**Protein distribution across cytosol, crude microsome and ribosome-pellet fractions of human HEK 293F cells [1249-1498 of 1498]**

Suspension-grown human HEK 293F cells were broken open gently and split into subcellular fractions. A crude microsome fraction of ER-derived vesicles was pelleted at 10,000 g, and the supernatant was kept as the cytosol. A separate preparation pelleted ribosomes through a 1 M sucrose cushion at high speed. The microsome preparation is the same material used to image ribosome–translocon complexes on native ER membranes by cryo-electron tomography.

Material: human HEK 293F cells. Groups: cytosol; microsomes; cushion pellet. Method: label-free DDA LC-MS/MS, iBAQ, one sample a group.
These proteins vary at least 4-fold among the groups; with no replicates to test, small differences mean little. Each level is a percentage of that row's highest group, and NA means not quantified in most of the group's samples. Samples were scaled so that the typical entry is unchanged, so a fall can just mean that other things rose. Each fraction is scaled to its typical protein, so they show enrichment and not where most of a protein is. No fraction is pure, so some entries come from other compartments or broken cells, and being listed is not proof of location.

RAB32 Ras-related protein Rab-32 [Q13637]; cytosol = 11, microsomes = 100, cushion pellet = NA
SH3GL1 Endophilin-A2 [Q99961]; cytosol = 100, microsomes = 13, cushion pellet = 6
CELF1 CUGBP Elav-like family member 1 [Q92879]; cytosol = NA, microsomes = 19, cushion pellet = 100
YTHDC2 3'-5' RNA helicase YTHDC2 [Q9H6S0]; cytosol = 6, microsomes = 7, cushion pellet = 100
MRPL4 Large ribosomal subunit protein uL4m [Q9BYD3]; cytosol = 10, microsomes = 100, cushion pellet = 35
TTC1 Tetratricopeptide repeat protein 1 [Q99614]; cytosol = 100, microsomes = 14, cushion pellet = NA
DPYSL3 Dihydropyrimidinase-related protein 3 [Q14195]; cytosol = 100, microsomes = 33, cushion pellet = 6
B4GAT1 Beta-1,4-glucuronyltransferase 1 [O43505]; cytosol = 4, microsomes = 100, cushion pellet = 2
GOLPH3L Golgi phosphoprotein 3-like [Q9H4A5]; cytosol = NA, microsomes = 100, cushion pellet = 3
HACL1 2-hydroxyacyl-CoA lyase 1 [Q9UJ83]; cytosol = 1, microsomes = 100, cushion pellet = 24
CDK5 Cyclin-dependent kinase 5 [Q00535]; cytosol = 100, microsomes = 7, cushion pellet = 4
VPS33B Vacuolar protein sorting-associated protein 33B [Q9H267]; cytosol = 3, microsomes = 5, cushion pellet = 100
DIAPH1 Protein diaphanous homolog 1 [O60610]; cytosol = 100, microsomes = 4, cushion pellet = 2
GNPAT Dihydroxyacetone phosphate acyltransferase [O15228]; cytosol = 6, microsomes = 100, cushion pellet = 5
DHX57 Putative ATP-dependent RNA helicase DHX57 [Q6P158]; cytosol = 4, microsomes = 2, cushion pellet = 100
RTCA RNA 3'-terminal phosphate cyclase [O00442]; cytosol = 57, microsomes = 19, cushion pellet = 100
TBCE Tubulin-specific chaperone E [Q15813]; cytosol = 100, microsomes = 4, cushion pellet = 20
POLR2E DNA-directed RNA polymerases I, II, and III subunit RPABC1 [P19388]; cytosol = 100, microsomes = 12, cushion pellet = 63
MRPS10 Small ribosomal subunit protein uS10m [P82664]; cytosol = 13, microsomes = 100, cushion pellet = NA
PPME1 Protein phosphatase methylesterase 1 [Q9Y570]; cytosol = 100, microsomes = 5, cushion pellet = NA
CNOT2 CCR4-NOT transcription complex subunit 2 [Q9NZN8]; cytosol = 6, microsomes = 11, cushion pellet = 100
NT5DC1 5'-nucleotidase domain-containing protein 1 [Q5TFE4]; cytosol = 100, microsomes = 6, cushion pellet = 19
SLFN11 Schlafen family member 11 [Q7Z7L1]; cytosol = 11, microsomes = 7, cushion pellet = 100
INTS7 Integrator complex subunit 7 [Q9NVH2]; cytosol = 1, microsomes = NA, cushion pellet = 100
ELP1 Elongator complex protein 1 [O95163]; cytosol = 58, microsomes = 4, cushion pellet = 100
CNOT7 CCR4-NOT transcription complex subunit 7 [Q9UIV1]; cytosol = 5, microsomes = 22, cushion pellet = 100
LIN7C/LIN7A Protein lin-7 homolog C [Q9NUP9]; cytosol = 11, microsomes = 100, cushion pellet = 20
ANXA4 Annexin A4 [P09525]; cytosol = 11, microsomes = 100, cushion pellet = 19
NAA50 N-alpha-acetyltransferase 50 [Q9GZZ1]; cytosol = 100, microsomes = 67, cushion pellet = 22
PSMG2 Proteasome assembly chaperone 2 [Q969U7]; cytosol = 100, microsomes = 6, cushion pellet = 4
SNRPN/SNRPB Small nuclear ribonucleoprotein-associated protein N [P63162]; cytosol = 25, microsomes = 54, cushion pellet = 100
CFDP1 Craniofacial development protein 1 [Q9UEE9]; cytosol = 100, microsomes = 7, cushion pellet = NA
TOMM34 Mitochondrial import receptor subunit TOM34 [Q15785]; cytosol = 100, microsomes = 7, cushion pellet = NA
GEMIN4 Gem-associated protein 4 [P57678]; cytosol = 23, microsomes = 4, cushion pellet = 100
CNOT10 CCR4-NOT transcription complex subunit 10 [Q9H9A5]; cytosol = 4, microsomes = 2, cushion pellet = 100
PRRC2A Protein PRRC2A [P48634]; cytosol = 10, microsomes = 10, cushion pellet = 100
TMPO Lamina-associated polypeptide 2, isoform alpha [P42166]; cytosol = 3, microsomes = 100, cushion pellet = 13
NAA40 N-alpha-acetyltransferase 40 [Q86UY6]; cytosol = 8, microsomes = 10, cushion pellet = 100
GSS Glutathione synthetase [P48637]; cytosol = 100, microsomes = 10, cushion pellet = NA
ALDH4A1 Delta-1-pyrroline-5-carboxylate dehydrogenase, mitochondrial [P30038]; cytosol = NA, microsomes = 100, cushion pellet = 5
DBT Lipoamide acyltransferase component of branched-chain alpha-keto acid dehydrogenase complex, mitochondrial [P11182]; cytosol = 5, microsomes = 100, cushion pellet = NA
TBL2 Transducin beta-like protein 2 [Q9Y4P3]; cytosol = 6, microsomes = 100, cushion pellet = 9
NUP107 Nuclear pore complex protein Nup107 [P57740]; cytosol = 9, microsomes = 100, cushion pellet = 4
TSR2 Pre-rRNA-processing protein TSR2 homolog [Q969E8]; cytosol = 100, microsomes = 10, cushion pellet = NA
GCLM Glutamate--cysteine ligase regulatory subunit [P48507]; cytosol = 100, microsomes = 20, cushion pellet = 23
SLC25A12 Electrogenic aspartate/glutamate antiporter SLC25A12, mitochondrial [O75746]; cytosol = NA, microsomes = 100, cushion pellet = 1
XPOT Exportin-T [O43592]; cytosol = 100, microsomes = 5, cushion pellet = 13
SLC25A20 Mitochondrial carnitine/acylcarnitine carrier protein [O43772]; cytosol = 20, microsomes = 100, cushion pellet = 16
TYMS Thymidylate synthase [P04818]; cytosol = 100, microsomes = 27, cushion pellet = 23
MRPS15 Small ribosomal subunit protein uS15m [P82914]; cytosol = NA, microsomes = 100, cushion pellet = 15
STT3B Dolichyl-diphosphooligosaccharide--protein glycosyltransferase subunit STT3B [Q8TCJ2]; cytosol = NA, microsomes = 100, cushion pellet = 6
PACSIN2 Protein kinase C and casein kinase substrate in neurons protein 2 [Q9UNF0]; cytosol = 40, microsomes = 100, cushion pellet = 5
TOP2A DNA topoisomerase 2-alpha [P11388]; cytosol = <1, microsomes = 57, cushion pellet = 100
PSMD9 26S proteasome non-ATPase regulatory subunit 9 [O00233]; cytosol = 100, microsomes = 18, cushion pellet = NA
BCKDK Branched-chain alpha-ketoacid dehydrogenase kinase [O14874]; cytosol = 4, microsomes = 100, cushion pellet = NA
ATP5PB ATP synthase peripheral stalk subunit b, mitochondrial [P24539]; cytosol = 6, microsomes = 100, cushion pellet = 6
SAP18 Histone deacetylase complex subunit SAP18 [O00422]; cytosol = 18, microsomes = 37, cushion pellet = 100
FAM98B Protein FAM98B [Q52LJ0]; cytosol = 15, microsomes = 17, cushion pellet = 100
CTSB Cathepsin B [P07858]; cytosol = 6, microsomes = 100, cushion pellet = NA
GPS1 COP9 signalosome complex subunit 1 [Q13098]; cytosol = 100, microsomes = 8, cushion pellet = NA
HARS2 Histidine--tRNA ligase, mitochondrial [P49590]; cytosol = NA, microsomes = 100, cushion pellet = 5
RHOT1 Mitochondrial Rho GTPase 1 [Q8IXI2]; cytosol = 2, microsomes = 100, cushion pellet = 20
PCK2 Phosphoenolpyruvate carboxykinase [GTP], mitochondrial [Q16822]; cytosol = NA, microsomes = 100, cushion pellet = 8
SDR39U1 Epimerase family protein SDR39U1 [Q9NRG7]; cytosol = NA, microsomes = 100, cushion pellet = 3
ARPC1A Actin related protein 2/3 complex subunit 1A [E9PF58]; cytosol = 43, microsomes = 17, cushion pellet = 100
MTAP S-methyl-5'-thioadenosine phosphorylase [Q13126]; cytosol = 100, microsomes = 5, cushion pellet = NA
ZRANB2 Zinc finger Ran-binding domain-containing protein 2 [O95218]; cytosol = 100, microsomes = 18, cushion pellet = NA
STX18 Syntaxin-18 [Q9P2W9]; cytosol = 8, microsomes = 100, cushion pellet = 3
DDX19B ATP-dependent RNA helicase DDX19B [Q9UMR2]; cytosol = 100, microsomes = 23, cushion pellet = 7
TNPO3 Transportin-3 [Q9Y5L0]; cytosol = 6, microsomes = 5, cushion pellet = 100
PAWR PRKC apoptosis WT1 regulator protein [Q96IZ0]; cytosol = 17, microsomes = 100, cushion pellet = 47
PPIE Peptidyl-prolyl cis-trans isomerase E [Q9UNP9]; cytosol = 55, microsomes = 100, cushion pellet = 24
MYO1D Unconventional myosin-Id [O94832]; cytosol = NA, microsomes = 100, cushion pellet = 5
TACO1 Translational activator of cytochrome c oxidase 1 [Q9BSH4]; cytosol = NA, microsomes = 100, cushion pellet = 7
PEX3 Peroxisomal biogenesis factor 3 [P56589]; cytosol = NA, microsomes = 100, cushion pellet = 5
OSBP Oxysterol-binding protein 1 [P22059]; cytosol = 29, microsomes = 100, cushion pellet = 15
GRB2 Growth factor receptor-bound protein 2 [P62993]; cytosol = 100, microsomes = 93, cushion pellet = 10
MAP2K1 Dual specificity mitogen-activated protein kinase kinase 1 [Q02750]; cytosol = 100, microsomes = NA, cushion pellet = 10
SORD Sorbitol dehydrogenase [Q00796]; cytosol = 100, microsomes = 13, cushion pellet = 98
RAB3B Ras-related protein Rab-3B [P20337]; cytosol = 8, microsomes = 100, cushion pellet = NA
DTYMK Thymidylate kinase [P23919]; cytosol = 100, microsomes = 51, cushion pellet = 13
MPG DNA-3-methyladenine glycosylase [P29372]; cytosol = NA, microsomes = 100, cushion pellet = 24
PFKM ATP-dependent 6-phosphofructokinase, muscle type [P08237]; cytosol = 100, microsomes = 5, cushion pellet = 17
ME1 NADP-dependent malic enzyme [P48163]; cytosol = 100, microsomes = NA, cushion pellet = 16
WRNIP1 ATPase WRNIP1 [Q96S55]; cytosol = 12, microsomes = 4, cushion pellet = 100
DPCD Protein DPCD [Q9BVM2]; cytosol = 76, microsomes = 8, cushion pellet = 100
TUBGCP2 Gamma-tubulin complex component 2 [Q9BSJ2]; cytosol = 6, microsomes = 6, cushion pellet = 100
HCFC1 Host cell factor 1 [P51610]; cytosol = 35, microsomes = 6, cushion pellet = 100
ATP2C1 Calcium-transporting ATPase type 2C member 1 [P98194]; cytosol = 3, microsomes = 100, cushion pellet = 14
PPP2R5D Serine/threonine-protein phosphatase 2A 56 kDa regulatory subunit delta isoform [Q14738]; cytosol = 100, microsomes = NA, cushion pellet = 12
PIR Pirin [O00625]; cytosol = 100, microsomes = 8, cushion pellet = 3
GSTZ1 Maleylacetoacetate isomerase [O43708]; cytosol = 21, microsomes = 100, cushion pellet = NA
RWDD1 RWD domain-containing protein 1 [Q9H446]; cytosol = 100, microsomes = 25, cushion pellet = 42
AGTRAP Type-1 angiotensin II receptor-associated protein [Q6RW13]; cytosol = 24, microsomes = 100, cushion pellet = NA
ASCC3 Activating signal cointegrator 1 complex subunit 3 [Q8N3C0]; cytosol = 15, microsomes = 8, cushion pellet = 100
BAG6 Large proline-rich protein BAG6 [P46379]; cytosol = 100, microsomes = 8, cushion pellet = NA
AP2B1 AP-2 complex subunit beta [P63010]; cytosol = 55, microsomes = 100, cushion pellet = 10
MTPAP Poly(A) RNA polymerase, mitochondrial [Q9NVV4]; cytosol = 11, microsomes = 100, cushion pellet = NA
EPB41L3 Band 4.1-like protein 3 [Q9Y2J2]; cytosol = 6, microsomes = 100, cushion pellet = 6
EHD4 EH domain-containing protein 4 [Q9H223]; cytosol = 12, microsomes = 100, cushion pellet = NA
LYAR Cell growth-regulating nucleolar protein [Q9NX58]; cytosol = 11, microsomes = 15, cushion pellet = 100
PIGS GPI-anchor transamidase component PIGS [Q96S52]; cytosol = NA, microsomes = 100, cushion pellet = 9
PDCD5 Programmed cell death protein 5 [O14737]; cytosol = 100, microsomes = 22, cushion pellet = NA
DNAJC9 DnaJ homolog subfamily C member 9 [Q8WXX5]; cytosol = 100, microsomes = 14, cushion pellet = 32
ANXA1 Annexin A1 [P04083]; cytosol = 100, microsomes = 10, cushion pellet = 17
DDX50 ATP-dependent RNA helicase DDX50 [Q9BQ39]; cytosol = 3, microsomes = 4, cushion pellet = 100
WBP11 WW domain-binding protein 11 [Q9Y2W2]; cytosol = 13, microsomes = 6, cushion pellet = 100
LSS Lanosterol synthase [P48449]; cytosol = 3, microsomes = 100, cushion pellet = NA
PGLS 6-phosphogluconolactonase [O95336]; cytosol = 100, microsomes = 6, cushion pellet = 29
ZCCHC3 Zinc finger CCHC domain-containing protein 3 [Q9NUD5]; cytosol = 3, microsomes = 2, cushion pellet = 100
TIGAR Fructose-2,6-bisphosphatase TIGAR [Q9NQ88]; cytosol = 100, microsomes = 7, cushion pellet = 2
MFN2 Mitofusin-2 [O95140]; cytosol = 3, microsomes = 100, cushion pellet = 40
QDPR Dihydropteridine reductase [P09417]; cytosol = 100, microsomes = 34, cushion pellet = 18
PCNP PEST proteolytic signal-containing nuclear protein [Q8WW12]; cytosol = 100, microsomes = 16, cushion pellet = NA
LCMT1 Leucine carboxyl methyltransferase 1 [Q9UIC8]; cytosol = 100, microsomes = 8, cushion pellet = 32
TOR1AIP2 Torsin-1A-interacting protein 2 [Q8NFQ8]; cytosol = 80, microsomes = 100, cushion pellet = 13
CUL2 Cullin-2 [Q13617]; cytosol = 100, microsomes = 15, cushion pellet = 4
PREP Prolyl endopeptidase [P48147]; cytosol = 100, microsomes = NA, cushion pellet = 5
EXOSC2 Exosome complex component RRP4 [Q13868]; cytosol = 57, microsomes = 9, cushion pellet = 100
GADD45GIP1 Large ribosomal subunit protein mL64 [Q8TAE8]; cytosol = 19, microsomes = 100, cushion pellet = 19
PNO1 RNA-binding protein PNO1 [Q9NRX1]; cytosol = 32, microsomes = 9, cushion pellet = 100
XRN2 5'-3' exoribonuclease 2 [Q9H0D6]; cytosol = 41, microsomes = 13, cushion pellet = 100
ASPH Aspartyl/asparaginyl beta-hydroxylase [Q12797]; cytosol = NA, microsomes = 100, cushion pellet = 7
EBNA1BP2 Probable rRNA-processing protein EBP2 [Q99848]; cytosol = 6, microsomes = NA, cushion pellet = 100
BCKDHA 2-oxoisovalerate dehydrogenase subunit alpha, mitochondrial [P12694]; cytosol = NA, microsomes = 100, cushion pellet = 25
ATP6V1F V-type proton ATPase subunit F [Q16864]; cytosol = 19, microsomes = 100, cushion pellet = 17
BPNT1 3'(2'),5'-bisphosphate nucleotidase 1 [O95861]; cytosol = 100, microsomes = 11, cushion pellet = NA
SARS2 Serine--tRNA ligase, mitochondrial [Q9NP81]; cytosol = NA, microsomes = 100, cushion pellet = 6
SETD3 Actin-histidine N-methyltransferase [Q86TU7]; cytosol = 12, microsomes = 9, cushion pellet = 100
GLG1 Golgi apparatus protein 1 [Q92896]; cytosol = 5, microsomes = 100, cushion pellet = 7
RBM42 RNA-binding protein 42 [Q9BTD8]; cytosol = 12, microsomes = 18, cushion pellet = 100
TLN1 Talin-1 [Q9Y490]; cytosol = 100, microsomes = 6, cushion pellet = 3
ALCAM CD166 antigen [Q13740]; cytosol = NA, microsomes = 100, cushion pellet = 25
FAIM Fas apoptotic inhibitory molecule 1 [Q9NVQ4]; cytosol = 100, microsomes = 19, cushion pellet = NA
LIMA1 LIM domain and actin-binding protein 1 [Q9UHB6]; cytosol = 5, microsomes = 100, cushion pellet = NA
SNX27 Sorting nexin-27 [Q96L92]; cytosol = 8, microsomes = 100, cushion pellet = NA
TOR1A Torsin-1A [O14656]; cytosol = NA, microsomes = 100, cushion pellet = 4
POFUT1 GDP-fucose protein O-fucosyltransferase 1 [Q9H488]; cytosol = 9, microsomes = 100, cushion pellet = 14
DCAF7 DDB1- and CUL4-associated factor 7 [P61962]; cytosol = 100, microsomes = 12, cushion pellet = 35
SPAG9 C-Jun-amino-terminal kinase-interacting protein 4 [O60271]; cytosol = 100, microsomes = 5, cushion pellet = NA
SLC2A1 Solute carrier family 2, facilitated glucose transporter member 1 [P11166]; cytosol = 25, microsomes = 100, cushion pellet = NA
GOLGA2 Golgin subfamily A member 2 [Q08379]; cytosol = 9, microsomes = 100, cushion pellet = NA
AAMP Angio-associated migratory cell protein [Q13685]; cytosol = 100, microsomes = 23, cushion pellet = NA
MID1 E3 ubiquitin-protein ligase Midline-1 [O15344]; cytosol = 8, microsomes = 8, cushion pellet = 100
FXN Frataxin, mitochondrial [Q16595]; cytosol = NA, microsomes = 100, cushion pellet = 17
SRPK2 SRSF protein kinase 2 [P78362]; cytosol = 10, microsomes = 4, cushion pellet = 100
DNAJC19 Mitochondrial import inner membrane translocase subunit TIM14 [Q96DA6]; cytosol = NA, microsomes = 100, cushion pellet = 5
ACBD5 Acyl-CoA-binding domain-containing protein 5 [Q5T8D3]; cytosol = NA, microsomes = 100, cushion pellet = 9
CXADR Coxsackievirus and adenovirus receptor [P78310]; cytosol = 4, microsomes = 100, cushion pellet = 10
MSH6 DNA mismatch repair protein Msh6 [P52701]; cytosol = 100, microsomes = 40, cushion pellet = 18
NF1 Neurofibromin [P21359]; cytosol = 4, microsomes = 14, cushion pellet = 100
CTSL Procathepsin L [P07711]; cytosol = 6, microsomes = 100, cushion pellet = 27
PSMG1 Proteasome assembly chaperone 1 [O95456]; cytosol = 100, microsomes = 10, cushion pellet = 10
SPATS2L SPATS2-like protein [Q9NUQ6]; cytosol = 3, microsomes = NA, cushion pellet = 100
COQ8A Atypical kinase COQ8A, mitochondrial [Q8NI60]; cytosol = 26, microsomes = 100, cushion pellet = 8
BPNT2 Golgi-resident adenosine 3',5'-bisphosphate 3'-phosphatase [Q9NX62]; cytosol = 7, microsomes = 100, cushion pellet = 14
SNRNP40 U5 small nuclear ribonucleoprotein 40 kDa protein [Q96DI7]; cytosol = 18, microsomes = 20, cushion pellet = 100
ENAH Protein enabled homolog [Q8N8S7]; cytosol = 20, microsomes = 100, cushion pellet = 13
NCBP2 Nuclear cap-binding protein subunit 2 [P52298]; cytosol = 22, microsomes = NA, cushion pellet = 100
SUPV3L1 ATP-dependent RNA helicase SUPV3L1, mitochondrial [Q8IYB8]; cytosol = 5, microsomes = 100, cushion pellet = 77
PPP1R2/PPP1R2B Protein phosphatase inhibitor 2 [P41236]; cytosol = 100, microsomes = 18, cushion pellet = NA
TTLL12 Tubulin--tyrosine ligase-like protein 12 [Q14166]; cytosol = 100, microsomes = 7, cushion pellet = 74
PALS2 Protein PALS2 [Q9NZW5]; cytosol = 9, microsomes = 100, cushion pellet = NA
LPCAT1 Lysophosphatidylcholine acyltransferase 1 [Q8NF37]; cytosol = 5, microsomes = 100, cushion pellet = 7
UTRN Utrophin [P46939]; cytosol = 100, microsomes = 9, cushion pellet = 2
DCP1A mRNA-decapping enzyme 1A [Q9NPI6]; cytosol = 57, microsomes = 7, cushion pellet = 100
PAPSS1 Bifunctional 3'-phosphoadenosine 5'-phosphosulfate synthase 1 [O43252]; cytosol = 100, microsomes = 12, cushion pellet = 12
MRPL11 Large ribosomal subunit protein uL11m [Q9Y3B7]; cytosol = 24, microsomes = 100, cushion pellet = NA
DIS3 Exosome complex exonuclease RRP44 [Q9Y2L1]; cytosol = 100, microsomes = 22, cushion pellet = 80
ERGIC1 Endoplasmic reticulum-Golgi intermediate compartment protein 1 [Q969X5]; cytosol = 19, microsomes = 100, cushion pellet = NA
LSM14A Protein LSM14 homolog A [Q8ND56]; cytosol = 28, microsomes = 17, cushion pellet = 100
DPP3 Dipeptidyl peptidase 3 [Q9NY33]; cytosol = 100, microsomes = 7, cushion pellet = NA
DNM1L Dynamin-1-like protein [O00429]; cytosol = 100, microsomes = 4, cushion pellet = 6
LSM14B Protein LSM14 homolog B [Q9BX40]; cytosol = 13, microsomes = NA, cushion pellet = 100
STIM1 Stromal interaction molecule 1 [Q13586]; cytosol = 3, microsomes = 100, cushion pellet = 3
ASCC2 Activating signal cointegrator 1 complex subunit 2 [Q9H1I8]; cytosol = 13, microsomes = 15, cushion pellet = 100
MARCHF5 E3 ubiquitin-protein ligase MARCHF5 [Q9NX47]; cytosol = 9, microsomes = 100, cushion pellet = 13
CAST Calpastatin [P20810]; cytosol = 100, microsomes = 9, cushion pellet = 29
ANXA7 Annexin A7 [P20073]; cytosol = 100, microsomes = 15, cushion pellet = 20
NPC1 NPC intracellular cholesterol transporter 1 [O15118]; cytosol = 13, microsomes = 100, cushion pellet = 10
CAMK2D Calcium/calmodulin-dependent protein kinase type II subunit delta [Q13557]; cytosol = 41, microsomes = 100, cushion pellet = 8
NAF1 H/ACA ribonucleoprotein complex non-core subunit NAF1 [Q96HR8]; cytosol = 100, microsomes = 17, cushion pellet = 20
MAPRE2 Microtubule-associated protein RP/EB family member 2 [Q15555]; cytosol = 100, microsomes = 16, cushion pellet = NA
AGO1 Protein argonaute-1 [Q9UL18]; cytosol = 6, microsomes = 5, cushion pellet = 100
PICALM Phosphatidylinositol-binding clathrin assembly protein [Q13492]; cytosol = 7, microsomes = 100, cushion pellet = 19
EDRF1 Erythroid differentiation-related factor 1 [Q3B7T1]; cytosol = 5, microsomes = NA, cushion pellet = 100
NCAPH Condensin complex subunit 2 [Q15003]; cytosol = 100, microsomes = 8, cushion pellet = 32
SLC7A5 Large neutral amino acids transporter small subunit 1 [Q01650]; cytosol = NA, microsomes = 100, cushion pellet = 8
CARM1 Histone-arginine methyltransferase CARM1 [Q86X55]; cytosol = 100, microsomes = 10, cushion pellet = NA
NDC1 Nucleoporin NDC1 [Q9BTX1]; cytosol = NA, microsomes = 100, cushion pellet = 4
USP7 Ubiquitin carboxyl-terminal hydrolase 7 [Q93009]; cytosol = 100, microsomes = 8, cushion pellet = 9
AP3B1 AP-3 complex subunit beta-1 [O00203]; cytosol = 100, microsomes = 83, cushion pellet = 3
CAPN2 Calpain-2 catalytic subunit [P17655]; cytosol = 100, microsomes = 5, cushion pellet = 10
MICU1 Calcium uptake protein 1, mitochondrial [Q9BPX6]; cytosol = NA, microsomes = 100, cushion pellet = 14
SPATS2 Spermatogenesis-associated serine-rich protein 2 [Q86XZ4]; cytosol = 4, microsomes = 5, cushion pellet = 100
ERAP1 Endoplasmic reticulum aminopeptidase 1 [Q9NZ08]; cytosol = 3, microsomes = 100, cushion pellet = NA
QPRT Nicotinate-nucleotide pyrophosphorylase [carboxylating] [Q15274]; cytosol = 100, microsomes = 16, cushion pellet = 11
WARS2 Tryptophan--tRNA ligase, mitochondrial [Q9UGM6]; cytosol = NA, microsomes = 100, cushion pellet = 10
EIF2B3 Translation initiation factor eIF2B subunit gamma [Q9NR50]; cytosol = 100, microsomes = 3, cushion pellet = 10
PCBD1 Pterin-4-alpha-carbinolamine dehydratase [P61457]; cytosol = 100, microsomes = 11, cushion pellet = NA
DNAAF5 Dynein axonemal assembly factor 5 [Q86Y56]; cytosol = 100, microsomes = 11, cushion pellet = NA
PTGES2 Prostaglandin E synthase 2 [Q9H7Z7]; cytosol = 8, microsomes = 100, cushion pellet = NA
AKAP1 A-kinase anchor protein 1, mitochondrial [Q92667]; cytosol = 3, microsomes = 100, cushion pellet = 48
AAMDC Mth938 domain-containing protein [Q9H7C9]; cytosol = 100, microsomes = NA, cushion pellet = 8
NRDC Nardilysin [O43847]; cytosol = 100, microsomes = 4, cushion pellet = 2
RAD21 Double-strand-break repair protein rad21 homolog [O60216]; cytosol = 15, microsomes = 11, cushion pellet = 100
MIA3 Transport and Golgi organization protein 1 homolog [Q5JRA6]; cytosol = NA, microsomes = 100, cushion pellet = 2
CERS6 Ceramide synthase 6 [Q6ZMG9]; cytosol = 9, microsomes = 100, cushion pellet = NA
ATL3 Atlastin-3 [Q6DD88]; cytosol = 5, microsomes = 100, cushion pellet = NA
POMGNT2 Protein O-linked-mannose beta-1,4-N-acetylglucosaminyltransferase 2 [Q8NAT1]; cytosol = NA, microsomes = 100, cushion pellet = 5
HAGH Hydroxyacylglutathione hydrolase, mitochondrial [Q16775]; cytosol = 91, microsomes = 100, cushion pellet = 18
FTO Alpha-ketoglutarate-dependent dioxygenase FTO [Q9C0B1]; cytosol = 100, microsomes = 9, cushion pellet = NA
PRKAR1A cAMP-dependent protein kinase type I-alpha regulatory subunit [P10644]; cytosol = 100, microsomes = 29, cushion pellet = 7
IDE Insulin-degrading enzyme [P14735]; cytosol = 100, microsomes = 15, cushion pellet = 40
AUP1 Lipid droplet-regulating VLDL assembly factor AUP1 [Q9Y679]; cytosol = 8, microsomes = 100, cushion pellet = NA
ENOPH1 Enolase-phosphatase E1 [Q9UHY7]; cytosol = 100, microsomes = 17, cushion pellet = 9
ACACA Acetyl-CoA carboxylase 1 [Q13085]; cytosol = 100, microsomes = 3, cushion pellet = 4
MAP4K4 Mitogen-activated protein kinase kinase kinase kinase 4 [O95819]; cytosol = 8, microsomes = 90, cushion pellet = 100
DNAJC8 DnaJ homolog subfamily C member 8 [O75937]; cytosol = 15, microsomes = 100, cushion pellet = 51
CHTOP Chromatin target of PRMT1 protein [Q9Y3Y2]; cytosol = 13, microsomes = 24, cushion pellet = 100
PEPD Xaa-Pro dipeptidase [P12955]; cytosol = 100, microsomes = NA, cushion pellet = 9
TSN Translin [Q15631]; cytosol = 100, microsomes = 12, cushion pellet = 28
CTPS2 CTP synthase 2 [Q9NRF8]; cytosol = 100, microsomes = 5, cushion pellet = NA
SLC37A4 Glucose-6-phosphate exchanger SLC37A4 [O43826]; cytosol = NA, microsomes = 100, cushion pellet = 16
DDX47 Probable ATP-dependent RNA helicase DDX47 [Q9H0S4]; cytosol = 9, microsomes = NA, cushion pellet = 100
NIT2 Omega-amidase NIT2 [Q9NQR4]; cytosol = 100, microsomes = 8, cushion pellet = NA
FAH Fumarylacetoacetase [P16930]; cytosol = 100, microsomes = 6, cushion pellet = 23
PHF6 PHD finger protein 6 [Q8IWS0]; cytosol = 18, microsomes = 12, cushion pellet = 100
TUBGCP3 Gamma-tubulin complex component 3 [Q96CW5]; cytosol = 3, microsomes = 11, cushion pellet = 100
HDGFL2 Hepatoma-derived growth factor-related protein 2 [Q7Z4V5]; cytosol = 100, microsomes = 13, cushion pellet = NA
GOLIM4 Golgi integral membrane protein 4 [O00461]; cytosol = NA, microsomes = 100, cushion pellet = 4
FRYL Protein furry homolog-like [O94915]; cytosol = 2, microsomes = 14, cushion pellet = 100
CPNE1 Copine-1 [Q99829]; cytosol = 100, microsomes = 11, cushion pellet = 4
BAG2 BAG family molecular chaperone regulator 2 [O95816]; cytosol = 100, microsomes = 86, cushion pellet = 15
HMBS Porphobilinogen deaminase [P08397]; cytosol = 100, microsomes = 9, cushion pellet = NA
UBA6 Ubiquitin-like modifier-activating enzyme 6 [A0AVT1]; cytosol = 100, microsomes = 3, cushion pellet = 5
PPP6C Serine/threonine-protein phosphatase 6 catalytic subunit [O00743]; cytosol = 100, microsomes = 19, cushion pellet = NA
MYO1C Unconventional myosin-Ic [O00159]; cytosol = 3, microsomes = 100, cushion pellet = NA
COPS3 COP9 signalosome complex subunit 3 [Q9UNS2]; cytosol = 100, microsomes = 9, cushion pellet = 4
RTN4 Reticulon-4 [Q9NQC3]; cytosol = 3, microsomes = 100, cushion pellet = 14
BRAF Serine/threonine-protein kinase B-raf [P15056]; cytosol = 38, microsomes = 8, cushion pellet = 100
ACTN1 Alpha-actinin-1 [P12814]; cytosol = 78, microsomes = 100, cushion pellet = 8
PIGT GPI-anchor transamidase component PIGT [Q969N2]; cytosol = 40, microsomes = 100, cushion pellet = 21
UBE2S Ubiquitin-conjugating enzyme E2 S [Q16763]; cytosol = 100, microsomes = 17, cushion pellet = 71
AP3D1 AP-3 complex subunit delta-1 [O14617]; cytosol = 100, microsomes = 63, cushion pellet = 12
SCCPDH Saccharopine dehydrogenase-like oxidoreductase [Q8NBX0]; cytosol = 9, microsomes = 100, cushion pellet = NA
UFSP2 Ufm1-specific protease 2 [Q9NUQ7]; cytosol = 10, microsomes = 100, cushion pellet = NA
BCL2L13 Bcl-2-like protein 13 [Q9BXK5]; cytosol = NA, microsomes = 100, cushion pellet = 11
KPNA3 Importin subunit alpha-4 [O00505]; cytosol = 100, microsomes = 15, cushion pellet = 11
MAN1A2 Mannosyl-oligosaccharide 1,2-alpha-mannosidase IB [O60476]; cytosol = 64, microsomes = 100, cushion pellet = 13